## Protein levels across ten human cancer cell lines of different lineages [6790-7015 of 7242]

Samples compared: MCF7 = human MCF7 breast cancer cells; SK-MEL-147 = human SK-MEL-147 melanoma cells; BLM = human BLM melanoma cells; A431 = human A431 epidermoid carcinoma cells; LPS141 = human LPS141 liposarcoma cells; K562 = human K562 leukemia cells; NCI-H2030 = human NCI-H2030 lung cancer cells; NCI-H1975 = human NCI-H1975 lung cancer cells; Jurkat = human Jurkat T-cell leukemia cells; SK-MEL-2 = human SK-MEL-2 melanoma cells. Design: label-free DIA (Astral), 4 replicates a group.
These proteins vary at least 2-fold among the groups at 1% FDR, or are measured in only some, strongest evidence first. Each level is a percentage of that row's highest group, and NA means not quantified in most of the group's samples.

symbol	name	MCF7	SK-MEL-147	BLM	A431	LPS141	K562	NCI-H2030	NCI-H1975	Jurkat	SK-MEL-2
ZNF460	Zinc finger protein 460	NA	67	100	NA	60	63	62	77	62	39
ACOT1	Acyl-coenzyme A thioesterase 1	91	37	60	NA	27	NA	100	75	NA	71
SNRNP48	U11/U12 small nuclear ribonucleoprotein 48 kDa protein	57	69	54	49	58	82	68	55	100	59
KCTD6	BTB/POZ domain-containing protein KCTD6	NA	49	28	NA	NA	NA	100	NA	NA	NA
PSEN2	Presenilin-2	38	NA	64	NA	NA	52	100	56	NA	88
MACC1	Metastasis-associated in colon cancer protein 1	43	NA	NA	100	NA	45	NA	NA	NA	NA
METAP1D	Methionine aminopeptidase 1D, mitochondrial	41	50	73	64	69	100	47	71	48	81
TRIM38	E3 ubiquitin-protein ligase TRIM38	NA	58	47	75	78	100	NA	57	64	83
USP6NL	USP6 N-terminal-like protein	64	71	100	98	31	67	60	44	NA	88
ACTB/ACTG1	Actin, cytoplasmic 1	68	75	58	62	82	51	74	100	52	41
MFSD9	Major facilitator superfamily domain-containing protein 9	100	42	NA	36	40	45	45	71	57	52
PALM3	Paralemmin-3	100	NA	NA	58	NA	51	40	NA	NA	NA
ANGEL1	Protein angel homolog 1	48	NA	40	45	NA	77	100	53	NA	NA
SENP7	Sentrin-specific protease 7	61	59	62	68	56	87	65	65	100	41
NR1H2	Oxysterols receptor LXR-beta	79	83	91	59	68	52	39	70	NA	100
RNF34	E3 ubiquitin-protein ligase RNF34	76	97	78	60	82	52	48	62	62	100
ATXN1	Ataxin-1	100	36	NA	NA	NA	NA	NA	73	NA	36
HELLS	Lymphoid-specific helicase	32	61	86	73	97	NA	80	49	100	67
NEDD8	Ubiquitin-like protein NEDD8	64	77	52	38	48	47	100	55	50	66
PTPRS	Receptor-type tyrosine-protein phosphatase S	49	83	52	NA	42	100	70	64	53	44
VSIG10	V-set and immunoglobulin domain-containing protein 10	100	NA	NA	NA	NA	NA	42	NA	NA	NA
MRPS21	Small ribosomal subunit protein bS21m	100	76	89	61	55	77	81	47	77	69
LETMD1	LETM1 domain-containing protein 1	38	57	72	34	47	54	61	100	NA	58
WEE1	Wee1-like protein kinase	50	56	73	63	54	72	50	47	100	63
NCKAP5L	Nck-associated protein 5-like	NA	71	51	75	59	80	40	44	80	100
MKS1	Tectonic-like complex member MKS1	32	NA	NA	59	NA	NA	100	NA	NA	NA
MT-ATP8	ATP synthase F(0) complex subunit 8	66	54	48	75	50	100	84	50	83	53
RRAGA	Ras-related GTP-binding protein A	38	43	63	39	NA	100	44	43	NA	64
DSE	Dermatan-sulfate epimerase	NA	NA	43	100	NA	NA	99	74	NA	NA
INTS15	Integrator complex subunit 15	100	77	59	58	64	29	69	73	98	76
PIGG	GPI ethanolamine phosphate transferase 2, catalytic subunit	100	48	NA	35	36	46	NA	NA	NA	NA
PDSS2	All trans-polyprenyl-diphosphate synthase PDSS2	100	NA	40	92	56	60	82	83	NA	73
S1PR2	Sphingosine 1-phosphate receptor 2	NA	NA	NA	54	30	NA	NA	NA	NA	100
TUG1	Taurine up-regulated 1 protein	88	NA	65	NA	35	NA	54	83	100	NA
POLR1D	DNA-directed RNA polymerases I and III subunit RPAC2	60	69	72	99	50	100	63	45	77	86
BLOC1S1	Biogenesis of lysosome-related organelles complex 1 subunit 1	71	41	NA	56	NA	97	89	37	100	31
CLCN5	H(+)/Cl(-) exchange transporter 5	NA	NA	NA	29	31	35	NA	48	40	100
PLTP	Phospholipid transfer protein	NA	41	63	87	NA	NA	NA	100	NA	NA
NGRN	Neugrin	71	76	40	74	64	100	63	64	NA	92
AP5Z1	AP-5 complex subunit zeta-1	79	55	50	60	100	93	77	41	56	72
GFOD2	Glucose-fructose oxidoreductase domain-containing protein 2	65	79	58	NA	NA	39	100	67	57	67
KANSL2	KAT8 regulatory NSL complex subunit 2	50	59	42	50	78	68	39	51	100	47
VPS8	Vacuolar protein sorting-associated protein 8 homolog	85	50	56	90	79	76	52	60	100	65
S100PBP	S100P-binding protein	44	NA	57	65	55	100	43	46	48	46
BTRC/FBXW11	F-box/WD repeat-containing protein 1A	55	82	72	54	100	34	52	60	57	54
ARNT2	Aryl hydrocarbon receptor nuclear translocator 2	36	NA	NA	NA	57	NA	NA	NA	NA	100
PCGF5	Polycomb group RING finger protein 5	37	68	74	83	56	100	NA	71	83	80
CDK8	Cyclin-dependent kinase 8	62	93	73	63	NA	61	NA	69	100	48
SNAPC3	snRNA-activating protein complex subunit 3	73	100	93	47	70	41	53	63	68	85
ZNF496	Zinc finger protein 496	48	100	52	42	43	34	NA	NA	NA	NA
RAD51	DNA repair protein RAD51 homolog 1	44	74	59	100	82	63	77	42	100	61
ATG101	Autophagy-related protein 101	64	76	68	68	68	46	58	59	66	100
MX1	Interferon-induced GTP-binding protein Mx1	NA	NA	NA	100	42	NA	NA	NA	NA	NA
TAF1C	TATA box-binding protein-associated factor RNA polymerase I subunit C	NA	100	54	65	37	69	83	63	85	89
ADCY9	Adenylate cyclase type 9	100	40	50	69	51	NA	NA	64	NA	58
CLOCK	Circadian locomoter output cycles protein kaput	62	50	45	100	63	NA	43	58	NA	57
NAA40	N-alpha-acetyltransferase 40	64	92	95	88	100	67	41	68	94	53
ATG13	Autophagy-related protein 13	48	72	100	93	68	99	55	85	77	80
PTPN21	Tyrosine-protein phosphatase non-receptor type 21	100	43	42	NA	95	NA	NA	34	NA	36
HAUS2	HAUS augmin-like complex subunit 2	NA	61	60	39	42	58	51	47	100	60
POU2F1	POU domain, class 2, transcription factor 1	65	48	88	87	54	100	64	90	97	92
SYT10	Synaptotagmin-10	55	NA	NA	35	NA	100	NA	96	61	NA
CNOT6	CCR4-NOT transcription complex subunit 6	100	52	NA	56	76	58	72	41	77	67
SLC35A4	SLC35A4 upstream open reading frame protein	85	70	66	43	68	97	100	55	54	67
SMAP	Small acidic protein	44	67	100	57	76	71	31	70	65	76
TFCP2L1	Transcription factor CP2-like protein 1	NA	NA	32	55	100	NA	NA	NA	NA	NA
JOSD2	Josephin-2	100	NA	NA	NA	NA	NA	31	NA	NA	NA
SECISBP2	Selenocysteine insertion sequence-binding protein 2	100	44	NA	31	NA	49	56	55	46	36
TMCO3	Transmembrane and coiled-coil domain-containing protein 3	50	39	NA	32	100	NA	NA	49	NA	NA
TM2D1	TM2 domain-containing protein 1	30	100	54	39	29	NA	NA	NA	NA	56
BBS7	BBSome complex member BBS7	NA	NA	52	54	66	60	40	60	68	100
MED15	Mediator of RNA polymerase II transcription subunit 15	42	84	89	100	86	95	56	77	65	60
SYT1	Synaptotagmin-1	60	46	NA	NA	100	NA	NA	NA	NA	NA
NXF2	Nuclear RNA export factor 2	NA	NA	NA	NA	NA	41	NA	NA	NA	100
CD53	Leukocyte surface antigen CD53	NA	NA	NA	NA	NA	42	NA	NA	100	NA
SH3BP5	SH3 domain-binding protein 5	100	NA	NA	41	NA	63	NA	NA	NA	89
SH3BGRL2	SH3 domain-binding glutamic acid-rich-like protein 2	76	100	NA	56	65	62	NA	NA	NA	31
VAMP4	Vesicle-associated membrane protein 4	NA	NA	NA	NA	51	100	NA	41	45	NA
PEX10	Peroxisome biogenesis factor 10	NA	56	NA	51	NA	72	66	34	100	76
OSMR	Oncostatin-M-specific receptor subunit beta	NA	33	37	37	40	73	70	100	57	64
TAOK1	Serine/threonine-protein kinase TAO1	86	65	78	88	81	66	64	100	44	56
BCORL1	BCL-6 corepressor-like protein 1	71	NA	64	NA	91	100	65	73	NA	43
KCTD18	BTB/POZ domain-containing protein KCTD18	100	37	66	52	59	NA	61	57	74	NA
TBP/TBPL2	TATA-box-binding protein	65	66	74	60	79	54	84	43	100	71
PTPN3	Tyrosine-protein phosphatase non-receptor type 3	100	NA	NA	91	68	NA	55	51	NA	46
USP38	Ubiquitin carboxyl-terminal hydrolase 38	94	61	57	50	87	87	NA	75	91	100
CDH13	Cadherin-13	NA	43	NA	NA	100	NA	NA	NA	NA	NA
HYLS1	Centriolar and ciliogenesis-associated protein HYLS1	NA	NA	100	NA	NA	NA	34	83	NA	NA
RARG	Retinoic acid receptor gamma	100	NA	NA	42	NA	NA	NA	NA	NA	NA
GPSM2	G-protein-signaling modulator 2	70	NA	NA	100	73	NA	NA	53	NA	35
ZNF462	Zinc finger protein 462	NA	100	38	57	62	NA	50	56	NA	69
ARHGAP11A	Rho GTPase-activating protein 11A	NA	84	54	50	100	43	62	70	78	49
NDC1	Nucleoporin NDC1	NA	85	72	54	90	100	45	40	51	50
PRKCE	Protein kinase C epsilon type	88	43	52	45	100	NA	69	NA	NA	67
PAN3	PAN2-PAN3 deadenylation complex subunit PAN3	100	81	56	57	56	55	54	45	96	40
ZBED4	Zinc finger BED domain-containing protein 4	NA	74	NA	44	NA	NA	NA	NA	100	NA
TRIM13	E3 ubiquitin-protein ligase TRIM13	60	75	29	29	54	NA	NA	NA	100	51
PHF20L1	PHD finger protein 20-like protein 1	55	54	39	43	100	57	NA	NA	65	42
CCDC71	Coiled-coil domain-containing protein 71	82	35	70	71	79	NA	100	NA	NA	77
ENTPD2	Ectonucleoside triphosphate diphosphohydrolase 2	100	NA	NA	38	NA	NA	NA	NA	NA	NA
PTMA	Prothymosin alpha	77	54	92	54	42	52	59	74	100	46
SLC25A33	Solute carrier family 25 member 33	63	60	85	46	100	99	54	91	90	93
SLC6A9	Sodium- and chloride-dependent glycine transporter 1	NA	33	39	90	40	100	48	35	NA	NA
TNRC6C	Trinucleotide repeat-containing gene 6C protein	43	NA	39	NA	97	NA	NA	NA	100	51
ARHGAP39	Rho GTPase-activating protein 39	100	39	79	49	44	NA	92	76	NA	75
FBXW8	F-box/WD repeat-containing protein 8	82	58	49	100	69	58	32	67	NA	76
TYW1	S-adenosyl-L-methionine-dependent tRNA 4-demethylwyosine synthase TYW1	80	55	48	49	38	70	65	55	100	51
IFT43	Intraflagellar transport protein 43 homolog	NA	NA	35	100	NA	NA	71	71	NA	52
CCNQ	Cyclin-Q	66	100	90	72	61	34	58	63	52	90
BRCC3	Lys-63-specific deubiquitinase BRCC36	99	80	89	82	75	72	72	57	48	100
HPS1	BLOC-3 complex member HPS1	NA	NA	NA	35	39	44	63	43	93	100
TTC7B	Tetratricopeptide repeat protein 7B	57	74	46	60	63	100	65	NA	NA	50
YIPF1	Protein YIPF1	74	58	60	81	100	42	47	60	74	67
PCSK9	Proprotein convertase subtilisin/kexin type 9	NA	NA	NA	100	NA	34	NA	NA	NA	NA
ZFYVE9	Zinc finger FYVE domain-containing protein 9	44	96	100	84	78	55	40	80	NA	66
E2F6	Transcription factor E2F6	43	57	NA	62	99	66	50	NA	100	37
TULP3	Tubby-related protein 3	57	NA	72	99	100	44	49	84	76	75
GAS6	Growth arrest-specific protein 6	NA	NA	100	40	44	NA	NA	NA	NA	NA
ZNF74	Zinc finger protein 74	NA	NA	NA	NA	NA	100	NA	NA	44	NA
ANXA8	Annexin A8	NA	NA	NA	100	NA	NA	NA	47	NA	NA
SNCG	Gamma-synuclein	NA	NA	NA	64	NA	100	NA	NA	NA	NA
PCBP1	Poly(rC)-binding protein 1	90	100	64	78	88	48	94	54	68	67
ZBTB17	Zinc finger and BTB domain-containing protein 17	43	85	80	49	74	100	NA	NA	76	55
KLHL12	Kelch-like protein 12	NA	84	52	81	100	57	NA	58	42	42
ADAT2	tRNA-specific adenosine deaminase 2	NA	57	NA	63	NA	100	36	NA	37	NA
SMURF1	E3 ubiquitin-protein ligase SMURF1	34	77	100	52	86	NA	NA	53	31	69
GRHL2	Grainyhead-like protein 2 homolog	100	NA	NA	59	NA	NA	NA	NA	NA	NA
SLC19A2	Thiamine transporter 1	76	NA	NA	45	49	74	NA	NA	53	100
RAD51B	DNA repair protein RAD51 homolog 2	81	NA	100	39	NA	75	92	55	94	100
SNX15	Sorting nexin-15	66	53	70	65	89	100	85	99	54	41
TLK1	Serine/threonine-protein kinase tousled-like 1	57	53	55	63	48	100	92	56	74	48
PNPLA4	Patatin-like phospholipase domain-containing protein 4	37	62	NA	100	NA	59	NA	55	NA	56
CELSR1	Cadherin EGF LAG seven-pass G-type receptor 1	100	NA	NA	38	NA	NA	NA	NA	NA	NA
FRK	Tyrosine-protein kinase FRK	37	NA	NA	100	NA	NA	NA	NA	NA	NA
TEAD3	Transcriptional enhancer factor TEF-5	100	NA	53	52	40	42	NA	41	NA	NA
TAFAZZIN	Tafazzin	42	NA	60	100	NA	68	NA	NA	50	54
AIRIM	AFG2-interacting ribosome maturation factor	33	81	69	57	64	42	93	34	100	76
TRAF3	TNF receptor-associated factor 3	NA	87	100	52	89	50	69	39	74	57
NDOR1	NADPH-dependent diflavin oxidoreductase 1	43	85	44	57	61	72	62	66	76	100
EEPD1	Endonuclease/exonuclease/phosphatase family domain-containing protein 1	36	NA	NA	100	52	NA	84	100	97	NA
CHDH	Choline dehydrogenase, mitochondrial	100	NA	NA	NA	NA	NA	43	68	NA	NA
AFG1L	AFG1-like ATPase	NA	NA	41	76	59	100	60	74	57	75
KLF3/KLF12	Krueppel-like factor 3	52	44	50	NA	100	44	48	NA	92	63
ARL5B	ADP-ribosylation factor-like protein 5B	62	59	81	100	76	73	61	50	NA	49
FHIT	Bis(5'-adenosyl)-triphosphatase	37	NA	NA	NA	NA	NA	57	NA	100	99
SLC7A6	Y+L amino acid transporter 2	42	57	100	55	50	51	58	81	49	52
RGP1	RAB6A-GEF complex partner protein 2	62	52	97	80	79	53	49	52	66	100
DNMT3B	DNA (cytosine-5)-methyltransferase 3B	86	NA	NA	45	57	100	57	NA	48	NA
NAPG	Gamma-soluble NSF attachment protein	75	40	46	66	87	81	60	37	67	100
FAM199X	Protein FAM199X	NA	33	NA	NA	NA	NA	100	67	NA	NA
TNFAIP1	BTB/POZ domain-containing adapter for CUL3-mediated RhoA degradation protein 2	NA	76	51	56	45	NA	75	100	NA	79
TANK	TRAF family member-associated NF-kappa-B activator	100	61	75	72	81	100	53	45	74	54
AP5M1	AP-5 complex subunit mu-1	49	40	59	NA	64	57	89	59	100	43
UBE3D	E3 ubiquitin-protein ligase E3D	55	64	85	78	66	45	100	64	70	55
TMEM40	Transmembrane protein 40	NA	NA	32	100	NA	NA	NA	NA	NA	NA
TOB1	Protein Tob1	100	NA	NA	45	NA	NA	NA	NA	NA	NA
CYP2U1	Cytochrome P450 2U1	NA	NA	45	NA	47	NA	NA	NA	69	100
SRD5A3	Polyprenal reductase	68	37	NA	43	51	56	NA	57	100	54
PWWP2A	PWWP domain-containing protein 2A	100	69	64	61	79	42	51	52	73	63
H3-3A	Histone H3.3	NA	NA	NA	62	100	96	NA	NA	44	NA
SHPRH	E3 ubiquitin-protein ligase SHPRH	66	NA	69	62	100	91	45	81	75	55
ARL13B	ADP-ribosylation factor-like protein 13B	48	NA	60	100	60	61	43	92	NA	37
USP42	Ubiquitin carboxyl-terminal hydrolase 42	63	73	70	89	46	100	62	61	82	47
AMN1	Protein AMN1 homolog	NA	98	65	33	100	52	44	55	NA	NA
SNTA1	Alpha-1-syntrophin	52	NA	NA	80	37	67	100	82	55	66
MCEE	Methylmalonyl-CoA epimerase, mitochondrial	65	NA	36	NA	33	100	61	NA	57	NA
MALSU1	Mitochondrial assembly of ribosomal large subunit protein 1	54	76	97	86	62	62	86	100	50	75
COL13A1	Collagen alpha-1(XIII) chain	NA	100	47	NA	70	NA	NA	63	NA	NA
PUS10	tRNA pseudouridine synthase Pus10	NA	57	79	35	83	100	96	49	70	58
CLN3	Battenin	100	32	NA	NA	NA	89	NA	NA	NA	39
USP37	Ubiquitin carboxyl-terminal hydrolase 37	53	51	81	57	100	65	59	44	90	68
MTERF1	Transcription termination factor 1, mitochondrial	60	59	77	57	NA	89	42	79	41	100
CROCC	Rootletin	61	40	60	100	61	74	45	40	59	62
FAM210A	Protein FAM210A	46	55	74	59	55	56	45	71	47	100
MRPS10	Small ribosomal subunit protein uS10m	96	57	83	100	36	82	65	64	58	50
MIEF2	Mitochondrial dynamics protein MID49	NA	36	NA	NA	NA	NA	100	97	NA	NA
ZNF696	Zinc finger protein 696	NA	55	96	45	65	75	100	38	95	89
RCOR2	REST corepressor 2	NA	NA	NA	NA	NA	42	100	NA	72	NA
SLC25A28	Mitoferrin-2	64	58	81	99	57	NA	64	100	NA	43
TIMM9	Mitochondrial import inner membrane translocase subunit Tim9	98	58	66	NA	52	100	98	84	NA	48
CD84	SLAM family member 5	NA	NA	NA	NA	NA	36	NA	NA	100	NA
MKRN1	E3 ubiquitin-protein ligase makorin-1	49	NA	43	44	NA	66	NA	100	NA	45
SSH2	Protein phosphatase Slingshot homolog 2	59	NA	60	74	49	NA	50	83	100	58
ASB3	Ankyrin repeat and SOCS box protein 3	NA	52	47	39	100	61	43	50	65	NA
SENP6	Sentrin-specific protease 6	73	44	100	71	58	48	67	85	50	61
MLF1	Myeloid leukemia factor 1	NA	NA	66	100	NA	39	NA	65	NA	NA
SMYD4	Protein-lysine N-methyltransferase SMYD4	77	58	48	67	87	56	100	91	80	54
IFFO1/IFFO2	Non-homologous end joining factor IFFO1	NA	100	44	NA	61	NA	NA	58	NA	61
EMC1	ER membrane protein complex subunit 1	95	49	65	61	100	60	74	56	52	71
C4A/C4B	Complement C4-A	NA	100	39	NA	NA	61	NA	90	88	NA
MIA	Melanoma-derived growth regulatory protein	NA	38	NA	NA	NA	NA	NA	NA	NA	100
ZNF276	Zinc finger protein 276	65	59	76	43	NA	53	68	64	100	69
PLXDC2	Plexin domain-containing protein 2	100	NA	NA	NA	73	NA	NA	NA	NA	40
FGGY	FGGY carbohydrate kinase domain-containing protein	86	43	48	81	39	NA	99	89	NA	100
ATXN7	Ataxin-7	76	100	76	72	86	47	57	95	92	92
TEFM	Transcription elongation factor, mitochondrial	58	57	88	69	48	72	47	100	50	80
CNNM2	Metal transporter CNNM2	94	42	49	56	NA	74	100	59	NA	54
GPC1	Glypican-1	50	40	100	85	84	NA	45	86	NA	51
G6PC3	Glucose-6-phosphatase 3	46	38	53	50	59	55	70	41	53	100
ZNF292	Zinc finger protein 292	60	100	64	62	67	45	46	34	71	46
RWDD2B	RWD domain-containing protein 2B	100	80	69	91	64	81	92	40	66	43
FEM1C	Protein fem-1 homolog C	NA	100	NA	NA	47	NA	NA	NA	NA	76
PEX7	Peroxisomal targeting signal 2 receptor	56	NA	35	45	44	100	34	34	44	45
PDE7A	High affinity 3',5'-cyclic-AMP phosphodiesterase 7A	100	69	NA	NA	95	NA	NA	62	54	41
CARD11	Caspase recruitment domain-containing protein 11	NA	NA	NA	100	49	48	NA	NA	100	NA
REV1	DNA repair protein REV1	100	NA	NA	49	NA	42	NA	NA	NA	NA
SPNS1	Protein spinster homolog 1	65	46	46	66	73	100	78	62	58	77
TENT4A	Terminal nucleotidyltransferase 4A	44	84	85	81	83	NA	100	94	NA	40
RFX2	DNA-binding protein RFX2	NA	NA	47	75	NA	100	NA	NA	40	NA
S100A14	Protein S100-A14	100	NA	NA	75	NA	NA	NA	NA	NA	NA
CIAO1	Probable cytosolic iron-sulfur protein assembly protein CIAO1	93	88	44	86	74	100	86	53	76	84
ZFYVE27	Protrudin	98	94	44	59	76	92	69	61	66	100
POT1	Protection of telomeres protein 1	63	55	86	74	42	47	50	100	70	71
TTC31	Tetratricopeptide repeat protein 31	36	55	38	39	56	50	100	40	41	76
RC3H2	Roquin-2	77	100	72	50	80	55	65	83	44	44
GIPC3	PDZ domain-containing protein GIPC3	NA	NA	NA	NA	100	35	NA	NA	NA	NA
NEK2	Serine/threonine-protein kinase Nek2	NA	NA	NA	71	NA	100	NA	NA	76	47
SCAPER	S phase cyclin A-associated protein in the endoplasmic reticulum	48	62	49	43	59	NA	66	49	100	42
SORL1	Sortilin-related receptor	NA	NA	NA	NA	44	NA	NA	70	100	43
SPRYD3	SPRY domain-containing protein 3	67	49	81	67	67	63	54	74	100	NA
CDR2L	Cerebellar degeneration-related protein 2-like	83	100	54	73	NA	47	69	82	NA	NA
SNU13	NHP2-like protein 1	37	61	49	56	50	82	56	54	64	100
NOTCH1	Neurogenic locus notch homolog protein 1	40	100	NA	NA	62	58	36	72	53	NA
BAHD1	Bromo adjacent homology domain-containing 1 protein	91	77	73	40	100	NA	NA	NA	96	NA
COX7C	Cytochrome c oxidase subunit 7C, mitochondrial	100	40	62	47	42	42	71	57	42	45
POLR2F	DNA-directed RNA polymerases I, II, and III subunit RPABC2	94	NA	62	45	65	65	64	NA	100	86